# Protein phosphorylation sites in human Jurkat T cells over a time course of activation (rows 1–286 of 1432)

Jurkat cells, a human T-cell leukaemia line used to model T-cell receptor signalling, were sampled unstimulated and at 15 minutes, 6 hours and 18 hours after activation. Phosphopeptides were enriched before measurement, so levels reflect individual phosphorylated sites. T-cell activation triggers kinase cascades such as the MAPK/ERK pathway within minutes, followed by slower changes in gene expression.

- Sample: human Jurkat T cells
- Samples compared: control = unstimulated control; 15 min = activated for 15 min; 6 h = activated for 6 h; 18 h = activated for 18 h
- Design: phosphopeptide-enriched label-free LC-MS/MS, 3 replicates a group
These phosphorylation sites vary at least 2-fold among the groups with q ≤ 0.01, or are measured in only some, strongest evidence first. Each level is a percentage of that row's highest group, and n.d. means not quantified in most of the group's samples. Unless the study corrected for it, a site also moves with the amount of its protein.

Gene name,Residue,Protein id,Protein,control,15 min,6 h,18 h
SRRM2,T627,Q9UQ35,Serine/arginine repetitive matrix protein 2,28,99,<1,100
RPS2,S281,P15880,Small ribosomal subunit protein uS5,100,<1,n.d.,n.d.
PSIP1,S275,O75475,PC4 and SFRS1-interacting protein,n.d.,2,100,3
SRSF1,S234 and/or S238,Q07955,Serine/arginine-rich splicing factor 1,n.d.,n.d.,100,2
SRRM1,S675,Q8IYB3,Serine/arginine repetitive matrix protein 1,4,9,100,15
EEF2,T59,P13639,Elongation factor 2,100,39,3,24
ZNF22,S49,P17026,Zinc finger protein 22,17,100,46,6
DDX21,S751,Q9NR30,Nucleolar RNA helicase 2,100,<1,78,<1
TOP2B,T1431,Q02880,DNA topoisomerase 2-beta,n.d.,n.d.,100,3
NAB2,S159,Q15742,NGFI-A-binding protein 2,4,10,51,100
SPN,S355,P16150,Leukosialin,6,40,57,100
FBRSL1,S830,Q9HCM7,Fibrosin-1-like protein,100,2,n.d.,n.d.
MAPK1,T185,P28482,Mitogen-activated protein kinase 1,n.d.,100,22,7
ZNF800,S595,Q2TB10,Zinc finger protein 800,3,8,100,5
HACD3,S114,Q9P035,Very-long-chain (3R)-3-hydroxyacyl-CoA dehydratase 3,8,51,27,100
NAB2,S162,Q15742,NGFI-A-binding protein 2,5,10,53,100
ARHGEF1,S863,Q92888,Rho guanine nucleotide exchange factor 1,11,17,85,100
TPX2,S186,Q9ULW0,Targeting protein for Xklp2,6,12,100,9
SART1,S48,O43290,U4/U6.U5 tri-snRNP-associated protein 1,27,16,100,4
CAP1,S308,Q01518,Adenylyl cyclase-associated protein 1,8,n.d.,100,7
ARHGEF6,S640,Q15052,Rho guanine nucleotide exchange factor 6,10,46,46,100
NAB2,S171,Q15742,NGFI-A-binding protein 2,4,6,37,100
LARP7,S300,Q4G0J3,La-related protein 7,23,100,33,11
TRIM28,S473,Q13263,Transcription intermediary factor 1-beta,9,100,70,34
RBMX,S88,P38159,"RNA-binding motif protein, X chromosome",9,13,100,12
HMGA1,S44,P17096,High mobility group protein HMG-I/HMG-Y,12,46,100,31
SLC1A5,S503,Q15758,Neutral amino acid transporter B(0),100,82,24,11
PRPF6,S143,O94906,Pre-mRNA-processing factor 6,5,100,17,n.d.
MAPK1,Y187,P28482,Mitogen-activated protein kinase 1,n.d.,100,31,11
SPN,S291,P16150,Leukosialin,13,65,100,50
IFI16,S153,Q16666,Gamma-interferon-inducible protein 16,10,84,100,78
IGF2R,S2479,P11717,Cation-independent mannose-6-phosphate receptor,13,100,69,23
RPLP2,S105,P05387,Large ribosomal subunit protein P2,10,44,100,52
SRSF7,S231 and/or S233,Q16629,Serine/arginine-rich splicing factor 7,9,50,100,47
H1-4,T146,P10412,Histone H1.4,32,10,100,15
HP1BP3,S465,Q5SSJ5,Heterochromatin protein 1-binding protein 3,16,5,100,5
NKAP,S27,Q8N5F7,NF-kappa-B-activating protein,33,12,100,7
TP53BP1,S1094 and/or S1101,Q12888,TP53-binding protein 1,13,53,100,63
SPTBN1,T2328,Q01082,"Spectrin beta chain, non-erythrocytic 1",100,26,14,25
DNAJC8,S35,O75937,DnaJ homolog subfamily C member 8,12,100,11,12
EIF4B,S93,P23588,Eukaryotic translation initiation factor 4B,13,7,18,100
SRSF5,S120,Q13243,Serine/arginine-rich splicing factor 5,100,85,24,13
H1-2,T146,P16403,Histone H1.2,26,7,100,20
SPTBN1,T2187,Q01082,"Spectrin beta chain, non-erythrocytic 1",100,24,10,27
SPN,T341,P16150,Leukosialin,43,30,15,100
AEBP2,S371,Q6ZN18,Zinc finger protein AEBP2,55,15,100,4
MED1,S1000,Q15648,Mediator of RNA polymerase II transcription subunit 1,89,43,100,8
EIF5B,S137,O60841,Eukaryotic translation initiation factor 5B,15,57,100,67
SRRT,S319,Q9BXP5,Serrate RNA effector molecule homolog,34,10,100,7
RRP1B,S731,Q14684,Ribosomal RNA processing protein 1 homolog B,27,62,100,12
CAPRIN1,S8,Q14444,Caprin-1,n.d.,11,100,7
EIF5B,S135,O60841,Eukaryotic translation initiation factor 5B,15,57,100,71
CCDC86,S217,Q9H6F5,Coiled-coil domain-containing protein 86,8,39,100,7
GRK5,S484,P34947,G protein-coupled receptor kinase 5,100,45,13,72
THRAP3,S939,Q9Y2W1,Thyroid hormone receptor-associated protein 3,55,100,15,99
NCBP1,S22,Q09161,Nuclear cap-binding protein subunit 1,16,94,100,87
PCBP2,S173,Q15366,Poly(rC)-binding protein 2,14,56,75,100
MFAP1,S52 and/or S53,P55081,Microfibrillar-associated protein 1,11,36,100,29
AGFG1,S362,P52594,Arf-GAP domain and FG repeat-containing protein 1,n.d.,100,n.d.,11
DOCK10,T1440,Q96BY6,Dedicator of cytokinesis protein 10,64,38,17,100
MCM4,T7,P33991,DNA replication licensing factor MCM4,100,55,3,53
RBM27,S128,Q9P2N5,RNA-binding protein 27,47,32,100,2
H2AX,S140,P16104,Histone H2AX,15,100,99,44
STMN1,S25,P16949,Stathmin,19,100,88,85
PNN,S347,Q9H307,Pinin,100,83,17,85
SPEN,S242 and/or S244,Q96T58,Msx2-interacting protein,64,32,100,14
MORC2,S739,Q9Y6X9,ATPase MORC2,14,100,74,52
UBR4,S1763,Q5T4S7,E3 ubiquitin-protein ligase UBR4,100,20,n.d.,16
PSMA3,S250,P25788,Proteasome subunit alpha type-3,10,100,n.d.,92
FASN,T2204,P49327,Fatty acid synthase,16,61,79,100
SEC22B,S137,O75396,Vesicle-trafficking protein SEC22b,17,29,32,100
FUNDC2,S151,Q9BWH2,FUN14 domain-containing protein 2,19,100,78,75
HDGFL2,S454,Q7Z4V5,Hepatoma-derived growth factor-related protein 2,10,58,100,57
MATR3,S596,P43243,Matrin-3,4,5,100,97
MTA1,S522,Q13330,Metastasis-associated protein MTA1,17,49,100,83
TAGLN2,S163,P37802,Transgelin-2,100,71,65,19
MAPK3,T202,P27361,Mitogen-activated protein kinase 3,n.d.,100,19,14
UBAP2L,S493,Q14157,Ubiquitin-associated protein 2-like,12,20,25,100
NUP188,S1717,Q5SRE5,Nucleoporin NUP188,15,59,100,41
IWS1,S93 and/or S95,Q96ST2,Protein IWS1 homolog,46,92,16,100
MAP4K4,S900,O95819,Mitogen-activated protein kinase kinase kinase kinase 4,28,36,18,100
SRRM2,T598,Q9UQ35,Serine/arginine repetitive matrix protein 2,39,12,100,10
PRP4K,S93,Q13523,Serine/threonine-protein kinase PRP4 homolog,17,74,100,75
RGS3,S806,P49796,Regulator of G-protein signaling 3,22,19,21,100
PHF2,S899,O75151,Lysine-specific demethylase PHF2,13,60,100,62
NOL8,S365,Q76FK4,Nucleolar protein 8,18,81,100,88
ANKS1A,S620,Q92625,Ankyrin repeat and SAM domain-containing protein 1A,14,100,57,42
MAP1A,S526 and/or S527,P78559,Microtubule-associated protein 1A,16,46,100,28
NOLC1,S698,Q14978,Nucleolar and coiled-body phosphoprotein 1,17,34,100,28
SMG6,S484,Q86US8,Telomerase-binding protein EST1A,15,64,100,56
SAP30BP,S52,Q9UHR5,SAP30-binding protein,77,53,19,100
BABAM1,S8,Q9NWV8,BRISC and BRCA1-A complex member 1,16,44,100,60
NOP56,S563,O00567,Nucleolar protein 56,5,100,42,26
SNW1,S232,Q13573,SNW domain-containing protein 1,15,64,100,54
VWA7,S461,Q9Y334,von Willebrand factor A domain-containing protein 7,19,100,52,93
DMD,S291,P11532,Dystrophin,100,29,60,18
RPRD2,S374,Q5VT52,Regulation of nuclear pre-mRNA domain-containing protein 2,18,85,100,80
PALLD,S893,Q8WX93,Palladin,17,89,100,47
EVL,S354,Q9UI08,Ena/VASP-like protein,8,28,100,48
SUZ12,S546,Q15022,Polycomb protein SUZ12,14,64,71,100
AP2M1,S236,Q96CW1,AP-2 complex subunit mu,n.d.,8,100,n.d.
ZNF444,S232,Q8N0Y2,Zinc finger protein 444,20,100,n.d.,16
HMGN1,S7,P05114,Non-histone chromosomal protein HMG-14,13,100,61,37
TOMM20,S135,Q15388,Mitochondrial import receptor subunit TOM20 homolog,100,86,n.d.,20
CTDSPL2,S28,Q05D32,CTD small phosphatase-like protein 2,18,100,40,52
SLTM,S553,Q9NWH9,SAFB-like transcription modulator,21,73,100,70
ZYX,S344,Q15942,Zyxin,22,58,100,100
NPIPB3,S983,Q92617,Nuclear pore complex-interacting protein family member B3,21,19,55,100
SMARCA5,S66,O60264,SWI/SNF-related matrix-associated actin-dependent regulator of chromatin subfamily A member 5,11,56,100,n.d.
SNW1,S224,Q13573,SNW domain-containing protein 1,16,66,100,57
SLC16A1,S213,P53985,Monocarboxylate transporter 1,18,100,87,66
PARD3,S174,Q8TEW0,Partitioning defective 3 homolog,95,71,19,100
STIM1,S519,Q13586,Stromal interaction molecule 1,12,67,100,44
SRRM2,S1462 and/or S1463,Q9UQ35,Serine/arginine repetitive matrix protein 2,13,60,100,31
PHIP,S1315,Q8WWQ0,PH-interacting protein,26,100,21,20
RB1,T826,P06400,Retinoblastoma-associated protein,22,80,100,80
NUP50,S221,Q9UKX7,Nuclear pore complex protein Nup50,20,100,28,25
GBF1,T1338,Q92538,Golgi-specific brefeldin A-resistance guanine nucleotide exchange factor 1,100,70,21,70
CNR2,S335 and/or S336,P34972,Cannabinoid receptor 2,52,64,100,10
ARHGEF6,S684,Q15052,Rho guanine nucleotide exchange factor 6,24,34,22,100
RCSD1,S268,Q6JBY9,CapZ-interacting protein,21,48,100,90
KRT8,T153,P05787,"Keratin, type II cytoskeletal 8",83,66,100,13
MATR3,T150,P43243,Matrin-3,15,100,24,15
CXCR4,S319,P61073,C-X-C chemokine receptor type 4,27,100,20,10
TBC1D5,S544,Q92609,TBC1 domain family member 5,97,100,72,21
LSM14A,S192,Q8ND56,Protein LSM14 homolog A,19,67,100,60
RBM12,S413,Q9NTZ6,RNA-binding protein 12,71,33,100,15
PHIP,S674,Q8WWQ0,PH-interacting protein,17,100,39,55
SYMPK,T193 and/or S195,Q92797,Symplekin,14,100,67,82
SRSF11,S456,Q05519,Serine/arginine-rich splicing factor 11,25,23,100,20
EIF3A,S881,Q14152,Eukaryotic translation initiation factor 3 subunit A,49,14,n.d.,100
RAP1GAP2,S613,Q684P5,Rap1 GTPase-activating protein 2,100,88,25,22
H1-4,S2,P10412,Histone H1.4,29,25,100,34
TNKS1BP1,S836,Q9C0C2,182 kDa tankyrase-1-binding protein,58,100,52,19
RCSD1,S284,Q6JBY9,CapZ-interacting protein,14,36,100,80
PWP1,S50,Q13610,Periodic tryptophan protein 1 homolog,19,90,100,73
PHF2,S625,O75151,Lysine-specific demethylase PHF2,15,100,35,36
H1-4,S36,P10412,Histone H1.4,24,27,100,61
STIM2,S697,Q9P246,Stromal interaction molecule 2,18,100,79,31
SF3A1,S329,Q15459,Splicing factor 3A subunit 1,19,77,71,100
HDAC1,S393,Q13547,Histone deacetylase 1,13,79,100,56
RPP30,S251,P78346,Ribonuclease P protein subunit p30,20,93,100,99
RGS3,S943,P49796,Regulator of G-protein signaling 3,21,16,35,100
SRRM2,S506,Q9UQ35,Serine/arginine repetitive matrix protein 2,14,23,100,24
EIF5B,Y134,O60841,Eukaryotic translation initiation factor 5B,16,n.d.,100,72
BAZ1A,T731,Q9NRL2,Bromodomain adjacent to zinc finger domain protein 1A,17,100,86,99
SENP3,S169,Q9H4L4,Sentrin-specific protease 3,18,45,100,22
DOCK2,S1784,Q92608,Dedicator of cytokinesis protein 2,100,34,16,34
PAK2,S141,Q13177,Serine/threonine-protein kinase PAK 2,76,69,19,100
REEP4,S152,Q9H6H4,Receptor expression-enhancing protein 4,21,100,100,95
PNN,S66,Q9H307,Pinin,60,100,38,20
ADAR,T601,P55265,Double-stranded RNA-specific adenosine deaminase,15,100,47,40
H1-5,S107,P16401,Histone H1.5,40,26,100,22
PRP4K,S87,Q13523,Serine/threonine-protein kinase PRP4 homolog,22,75,100,71
PDHA1,S293,P08559,"Pyruvate dehydrogenase E1 component subunit alpha, somatic form, mitochondrial",18,79,51,100
PRKCH,S675,P24723,Protein kinase C eta type,51,38,25,100
RBM7,S136,Q9Y580,RNA-binding protein 7,69,100,39,24
ENSA,S67,O43768,Alpha-endosulfine,15,30,22,100
SRRM2,S2272,Q9UQ35,Serine/arginine repetitive matrix protein 2,22,100,93,56
HNRNPF,S104,P52597,Heterogeneous nuclear ribonucleoprotein F,20,41,100,72
THOC5,T328,Q13769,THO complex subunit 5,20,100,15,15
ILF3,S382,Q12906,Interleukin enhancer-binding factor 3,16,61,100,65
CLN6,S31,Q9NWW5,Ceroid-lipofuscinosis neuronal protein 6,18,72,94,100
TRRAP,S2077,Q9Y4A5,Transformation/transcription domain-associated protein,51,100,36,23
CEP55,S428,Q53EZ4,Centrosomal protein of 55 kDa,12,28,100,96
MAST4,S1370,O15021,Microtubule-associated serine/threonine-protein kinase 4,40,36,21,100
RAD23B,S160,P54727,UV excision repair protein RAD23 homolog B,20,53,100,61
FIP1L1,S500,Q6UN15,Pre-mRNA 3'-end-processing factor FIP1,30,33,100,24
CBX3,S176,Q13185,Chromobox protein homolog 3,26,43,100,69
SIN3A,S832,Q96ST3,Paired amphipathic helix protein Sin3a,17,93,100,78
MAPK3,Y204,P27361,Mitogen-activated protein kinase 3,n.d.,100,15,11
CNR2,T338,P34972,Cannabinoid receptor 2,52,64,100,10
ATXN2L,S111,Q8WWM7,Ataxin-2-like protein,23,66,100,91
BIN2,S436,Q9UBW5,Bridging integrator 2,33,16,100,n.d.
PER1,S815,O15534,Period circadian protein homolog 1,22,62,100,100
WDR70,S638,Q9NW82,WD repeat-containing protein 70,26,67,100,75
USP42,S1263,Q9H9J4,Ubiquitin carboxyl-terminal hydrolase 42,100,75,29,24
TRA2A,S98 and/or S100,Q13595,Transformer-2 protein homolog alpha,8,100,72,88
EXOC4,S226,Q96A65,Exocyst complex component 4,100,66,35,21
NAB2,S6,Q15742,NGFI-A-binding protein 2,n.d.,14,100,74
CHD4,S1535,Q14839,Chromodomain-helicase-DNA-binding protein 4,16,87,100,43
DNMT1,S714,P26358,DNA (cytosine-5)-methyltransferase 1,27,100,96,97
PPP1R12A,T696,O14974,Protein phosphatase 1 regulatory subunit 12A,100,31,19,94
SRSF5,S229,Q13243,Serine/arginine-rich splicing factor 5,8,50,87,100
MAP3K2,S153,Q9Y2U5,Mitogen-activated protein kinase kinase kinase 2,39,37,24,100
IKZF2,S56,Q9UKS7,Zinc finger protein Helios,22,81,69,100
USP42,S1219,Q9H9J4,Ubiquitin carboxyl-terminal hydrolase 42,38,44,100,16
NCK1,S85,P16333,SH2/SH3 adapter protein NCK1,21,67,58,100
TOR1AIP1,S143,Q5JTV8,Torsin-1A-interacting protein 1,26,60,91,100
SPEN,S1287,Q96T58,Msx2-interacting protein,n.d.,20,100,19
HLA-A,S343,P04439,"HLA class I histocompatibility antigen, A alpha chain",20,98,100,69
PHF3,S1133,Q92576,PHD finger protein 3,21,78,100,87
SRSF10,S129,O75494,Serine/arginine-rich splicing factor 10,26,38,100,42
SMG6,T479,Q86US8,Telomerase-binding protein EST1A,18,68,100,64
SCAF11,S901,Q99590,Protein SCAF11,65,33,100,17
MDC1,S504,Q14676,Mediator of DNA damage checkpoint protein 1,14,n.d.,100,18
SMARCAD1,S124 and/or S127,Q9H4L7,SWI/SNF-related matrix-associated actin-dependent regulator of chromatin subfamily A containing DEAD/H box 1,19,71,100,70
PRP4K,S144,Q13523,Serine/threonine-protein kinase PRP4 homolog,18,95,100,71
ACIN1,S490,Q9UKV3,Apoptotic chromatin condensation inducer in the nucleus,100,82,28,57
ZC3H13,S1017,Q5T200,Zinc finger CCCH domain-containing protein 13,100,33,21,20
DYNC1LI1,S510,Q9Y6G9,Cytoplasmic dynein 1 light intermediate chain 1,18,26,100,80
EIF4ENIF1,S345,Q9NRA8,Eukaryotic translation initiation factor 4E transporter,47,51,23,100
RBM14,S620,Q96PK6,RNA-binding protein 14,66,32,22,100
STK3,S316,Q13188,Serine/threonine-protein kinase 3,25,83,100,76
HSF1,S121,Q00613,Heat shock factor protein 1,100,57,21,25
HSP90AA1,S231,P07900,Heat shock protein HSP 90-alpha,100,68,22,85
TOP2A,S1525,P11388,DNA topoisomerase 2-alpha,33,76,30,100
MYO18A,S1998 and/or S2002,Q92614,Unconventional myosin-XVIIIa,28,n.d.,100,19
PNN,S690,Q9H307,Pinin,9,66,100,50
SAMSN1,S90,Q9NSI8,SAM domain-containing protein SAMSN-1,24,56,59,100
PRKCQ,S676,Q04759,Protein kinase C theta type,100,70,21,36
BACH2,S315,Q9BYV9,Transcription regulator protein BACH2,34,23,64,100
SLTM,S551,Q9NWH9,SAFB-like transcription modulator,18,64,100,n.d.
ARID1A,S363,O14497,AT-rich interactive domain-containing protein 1A,14,74,100,59
SRRM2,T288,Q9UQ35,Serine/arginine repetitive matrix protein 2,36,31,100,26
PBRM1,S948,Q86U86,Protein polybromo-1,19,100,41,32
GIT1,S362,Q9Y2X7,ARF GTPase-activating protein GIT1,30,33,84,100
LIG3,S913,P49916,DNA ligase 3,22,13,100,15
ACAP2,S584,Q15057,"Arf-GAP with coiled-coil, ANK repeat and PH domain-containing protein 2",100,71,24,24
RB1,S612,P06400,Retinoblastoma-associated protein,12,42,100,n.d.
KDM3B,S278,Q7LBC6,Lysine-specific demethylase 3B,n.d.,100,n.d.,19
TOMM70,S91,O94826,Mitochondrial import receptor subunit TOM70,20,71,100,58
SYNRG,T1100,Q9UMZ2,Synergin gamma,100,42,23,84
EML3,S176,Q32P44,Echinoderm microtubule-associated protein-like 3,56,53,24,100
RPL29,S158,P47914,Large ribosomal subunit protein eL29,16,16,100,52
SNRNP27,S61 and/or S63,Q8WVK2,U4/U6.U5 small nuclear ribonucleoprotein 27 kDa protein,23,n.d.,100,19
BACH2,S337,Q9BYV9,Transcription regulator protein BACH2,27,21,64,100
NFATC1,S233,O95644,"Nuclear factor of activated T-cells, cytoplasmic 1",20,19,43,100
LARP7,S298,Q4G0J3,La-related protein 7,20,100,48,14
DSTN,S3,P60981,Destrin,60,29,37,100
TPD52,S171,P55327,Tumor protein D52,30,100,88,73
HNRNPA3,S14,P51991,Heterogeneous nuclear ribonucleoprotein A3,25,64,88,100
SRRM2,S1132,Q9UQ35,Serine/arginine repetitive matrix protein 2,21,73,100,97
EIF4G2,S395,P78344,Eukaryotic translation initiation factor 4 gamma 2,28,42,39,100
SRRM1,S901,Q8IYB3,Serine/arginine repetitive matrix protein 1,54,37,100,16
SERBP1,S330,Q8NC51,SERPINE1 mRNA-binding protein 1,n.d.,100,35,17
ATRX,S731,P46100,Transcriptional regulator ATRX,20,74,100,65
ARPC1B,S310,O15143,Actin-related protein 2/3 complex subunit 1B,13,100,64,n.d.
RBM17,S222,Q96I25,Splicing factor 45,26,100,74,98
SRRM2,S295,Q9UQ35,Serine/arginine repetitive matrix protein 2,23,30,100,18
RCSD1,S177,Q6JBY9,CapZ-interacting protein,29,96,100,84
EIF5B,S107,O60841,Eukaryotic translation initiation factor 5B,26,100,87,44
CEP55,S436,Q53EZ4,Centrosomal protein of 55 kDa,26,39,30,100
SKA2,S101,Q8WVK7,Spindle and kinetochore-associated protein 2,20,n.d.,34,100
RASAL3,S18,Q86YV0,RAS protein activator like-3,23,44,55,100
CTTN,S418,Q14247,Src substrate cortactin,27,49,39,100
H1-4,T18,P10412,Histone H1.4,37,31,100,50
HSP90AB1,S226,P08238,Heat shock protein HSP 90-beta,100,61,22,50
TFIP11,S210,Q9UBB9,Tuftelin-interacting protein 11,20,75,100,99
LIMD2,S29,Q9BT23,LIM domain-containing protein 2,37,29,44,100
SF3B1,S129,O75533,Splicing factor 3B subunit 1,18,56,100,n.d.
HNRNPK,S284,P61978,Heterogeneous nuclear ribonucleoprotein K,19,64,100,63
NELFE,S51,P18615,Negative elongation factor E,27,100,60,34
CEP55,S425,Q53EZ4,Centrosomal protein of 55 kDa,24,52,100,61
LBR,S71,Q14739,Delta(14)-sterol reductase LBR,60,19,100,24
DKC1,S513,O60832,H/ACA ribonucleoprotein complex subunit DKC1,29,38,100,34
HNRNPA3,S116,P51991,Heterogeneous nuclear ribonucleoprotein A3,100,72,19,52
HUWE1,S1903,Q7Z6Z7,E3 ubiquitin-protein ligase HUWE1,22,23,100,51
CWC25,S337,Q9NXE8,Pre-mRNA-splicing factor CWC25 homolog,n.d.,100,23,n.d.
MYO18A,S2041 and/or S2043,Q92614,Unconventional myosin-XVIIIa,52,67,25,100
HIVEP2,S2118,P31629,Transcription factor HIVEP2,n.d.,17,n.d.,100
SLC38A1,S49,Q9H2H9,Sodium-coupled neutral amino acid symporter 1,95,100,29,88
NPM3,S13,O75607,Nucleoplasmin-3,28,28,96,100
TOMM22,S15,Q9NS69,Mitochondrial import receptor subunit TOM22 homolog,28,57,100,70
MED1,S1251,Q15648,Mediator of RNA polymerase II transcription subunit 1,100,95,46,21
PPM1G,S527,O15355,Protein phosphatase 1G,22,100,62,77
IQGAP2,S16,Q13576,Ras GTPase-activating-like protein IQGAP2,28,100,39,58
PDS5B,S1166,Q9NTI5,Sister chromatid cohesion protein PDS5 homolog B,22,100,94,57
SRFBP1,S203,Q8NEF9,Serum response factor-binding protein 1,28,32,100,36
DEPDC1B,S160,Q8WUY9,DEP domain-containing protein 1B,53,30,24,100
PCDHGC3,S732 and/or S733,Q9UN70,Protocadherin gamma-C3,23,37,45,100
FNBP4,S499 and/or S508,Q8N3X1,Formin-binding protein 4,29,94,100,88
SRRM2,S820,Q9UQ35,Serine/arginine repetitive matrix protein 2,42,38,100,22
RASAL3,S988,Q86YV0,RAS protein activator like-3,28,32,58,100
KMT2D,S3199,O14686,Histone-lysine N-methyltransferase 2D,n.d.,100,n.d.,16
GPN1,S314,Q9HCN4,GPN-loop GTPase 1,23,39,65,100
PHF2,S905,O75151,Lysine-specific demethylase PHF2,30,96,100,61
ZNF444,S235,Q8N0Y2,Zinc finger protein 444,100,32,92,82
BAG6,S964,P46379,Large proline-rich protein BAG6,25,81,100,85
DEK,T13,P35659,Protein DEK,24,100,66,90
HTATSF1,S702,O43719,17S U2 SnRNP complex component HTATSF1,100,71,30,83
PNISR,S726,Q8TF01,Arginine/serine-rich protein PNISR,100,49,27,77
PALM2AKAP2,S979,Q9Y2D5,PALM2-AKAP2 fusion protein,25,99,100,56
ATXN2L,S449,Q8WWM7,Ataxin-2-like protein,18,80,100,54
SRRM2,S818,Q9UQ35,Serine/arginine repetitive matrix protein 2,33,39,100,22
SRSF4,S112,Q08170,Serine/arginine-rich splicing factor 4,100,56,26,40

Both residues of the ERK2 (MAPK1) activation loop, T185 and Y187, are highest at 15 minutes and fall thereafter, the expected fast and transient MAPK response to stimulation. Several NAB2 sites and leukosialin (CD43, SPN) S355 rise progressively to 18 hours. Some sites swing sharply between single time points or are not detected in several groups, so individual profiles driven by missing values should be read with caution.